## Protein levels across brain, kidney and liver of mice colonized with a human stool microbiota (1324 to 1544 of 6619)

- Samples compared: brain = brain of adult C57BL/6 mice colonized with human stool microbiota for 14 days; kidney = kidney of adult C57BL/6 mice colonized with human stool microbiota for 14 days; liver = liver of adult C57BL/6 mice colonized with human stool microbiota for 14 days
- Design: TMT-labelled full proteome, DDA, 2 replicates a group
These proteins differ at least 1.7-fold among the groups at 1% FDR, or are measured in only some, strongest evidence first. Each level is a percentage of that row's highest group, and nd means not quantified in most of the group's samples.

gene	brain	kidney	liver
Bcl11a	100	21	43
Ttc38	19	49	100
Slc6a20b	21	100	30
Sidt1	100	21	22
Enpp3	21	100	45
Mtcl3	100	21	28
Slc13a4	100	18	20
Myh8	21	83	100
Gnai1	100	28	18
Mcrip2	21	100	88
Shank1	100	21	25
Tpmt	21	100	84
Mff	100	29	21
Atl1	100	21	25
Actr3b	100	19	24
Rac3	100	21	25
Rgs14	100	29	21
Slc39a12	100	19	17
Plcl2	100	21	23
Pon3	20	24	100
Eva1b	21	100	35
Cers2	21	44	100
Osbpl6	79	100	21
Slc7a8	84	100	21
Cfd	19	100	68
Lrrc24	100	20	21
Lyve1	27	21	100
Tmem65	100	34	20
Cyfip2	100	29	21
Ppic	28	100	21
Crtc1	100	22	21
Sgtb	100	21	25
Tmem179	100	21	24
Elapor2	100	21	22
Haghl	100	24	21
Myo1c	21	100	43
Slc25a31	100	23	20
Tagln2	21	100	27
Acadl	21	100	65
Pnliprp2	11	16	100
Garnl3	100	19	22
Kif5a	100	21	23
Fhl1	41	100	21
Tuba4a	100	29	21
Prickle2	100	21	26
Orm1	19	84	100
Hrg	21	64	100
Vgf	100	20	61
Ces1a	21	55	100
Srgap3	100	21	25
Slc6a5	100	19	25
Zc2hc1a	100	28	21
Dtx3l	21	28	100
Ncs1	100	17	20
Ap3m2	100	20	21
Ppfia3	100	21	31
Dcn	21	100	52
Purg	100	24	20
Adipor2	25	19	100
Grb7	22	58	100
Etnppl	31	22	100
Sorcs2	100	22	31
Cpa2	21	13	100
Lhpp	33	20	100
Psme2	21	38	100
Rtp3	18	39	100
Prr36	100	20	23
Grm2	100	22	20
Vnn1	22	100	51
Rtn4rl2	100	24	21
Agpat4	100	24	20
Gda	100	22	31
Gstp3	21	28	100
Mocs1	22	42	100
Anks1b	100	21	26
Cntnap1	100	20	22
Mapre3	100	21	22
Hsd17b4	20	89	100
Pex11a	19	77	100
Flvcr2	22	100	24
Gprc5b	100	19	24
Slc7a5	100	19	22
Fsd1l	100	21	23
Smim24	19	100	20
Nherf1	22	100	38
Ech1	21	100	88
Jam3	100	23	22
Gna14	22	100	45
Fads3	31	100	22
Plg	22	68	100
Cebpa	21	26	100
Ctsz	22	66	100
Sigmar1	25	22	100
Slc17a5	22	100	23
Acaa1a	22	67	100
Alad	22	36	100
Ptp4a3	100	20	22
Csrp2	22	100	38
Gpr39	22	50	100
Caskin1	100	22	24
Nnt	22	100	47
Piwil4	21	33	100
Acacb	18	36	100
Tom1l2	100	35	22
Pitpnm1	100	22	21
Itga6	35	100	22
Sstr2	100	20	28
Nrg3	100	18	17
Glra1	100	23	21
Arhgap24	29	100	22
Mapre2	100	32	18
Atp6v1a	100	78	22
Slc4a8	100	21	18
Dsp	22	37	100
Cyria	100	20	24
Scgn	100	20	25
Tmem267	24	100	22
Txndc5	22	32	100
Ss18l1	100	22	22
Rtl8b	100	24	22
Gria4	100	22	26
Pick1	100	23	21
Plppr4	100	22	25
Ankrd63	100	22	26
Rigi	22	61	100
Gjb1	18	24	100
Paqr9	21	40	100
Serpina3k	21	100	98
Etnk2	29	22	100
Pip4k2b	100	22	27
Cmbl	21	72	100
Adam11	100	21	21
Brd3os	100	46	22
Slc35f3	100	33	18
Suox	21	66	100
Prdx1	22	66	100
Gstm1	20	40	100
Pgbd5	100	21	26
Ensa	100	22	24
Camkk2	100	22	25
Clvs1	100	22	24
Lmbr1	100	26	22
Cyb5rl	19	40	100
Cldn1	21	34	100
Sv2c	100	22	29
Dmxl2	100	22	22
Pcdhb14	38	21	100
Sult1c2	22	100	33
Mpp3	100	19	25
Dsc2	21	24	100
Glb1l2	22	100	30
Abcc3	22	22	100
Acot2	22	100	30
Tpbg	100	24	22
Clgn	100	22	21
Kcnab1	100	22	27
Slc43a2	23	100	22
Scg3	100	21	23
Enpep	22	100	44
Camk1g	100	22	24
Aatk	100	22	38
Coasy	22	100	83
Septin4	100	22	24
Helq	22	100	39
Ctrl	20	12	100
Pip4k2a	100	22	22
Cpa1	12	14	100
Rcan3	100	35	22
Pik3ap1	24	22	100
Arhgap39	100	22	30
Wdr47	100	24	21
Dclk2	100	22	26
Ssr2	22	33	100
AI182371	19	73	100
Mark1	100	22	23
Tpm3	100	51	22
Iglc2	21	88	100
Slc17a1	23	100	24
Abcg4	13	61	100
Hhex	22	64	100
Hsd3b4	21	100	27
Plbd1	19	32	100
Lipc	23	33	100
Lrrtm1	100	22	25
Npnt	23	100	31
Grin2b	100	22	30
Stt3a	22	44	100
Stxbp5l	100	23	23
Chpt1	23	100	62
Pm20d1	21	72	100
Plau	21	100	21
Cpt1a	23	100	88
Nat8	23	100	30
Brsk1	100	23	28
Ptgr1	23	100	39
Nadsyn1	23	71	100
Agl	27	18	100
Hebp2	100	30	20
Kif1a	100	23	27
Atp6v1g1	36	100	23
Prkab2	100	23	22
Nacad	100	22	25
Stab2	30	23	100
Grin2a	100	21	25
Tshz3	100	26	19
Cyp24a1	23	100	52
Ttyh1	100	20	24
Tob1	22	47	100
Hspa4l	100	25	22
Arpp21	100	23	32
Synpo	100	31	22
Ighm	23	100	94
Slco1a4	41	19	100
Abcc2	22	87	100
Efnb3	100	23	28
Entpd3	100	23	25
Pc	22	100	87
Kifc2	100	20	23
Morn4	100	23	46
Galns	23	100	39
Tubg2	100	27	22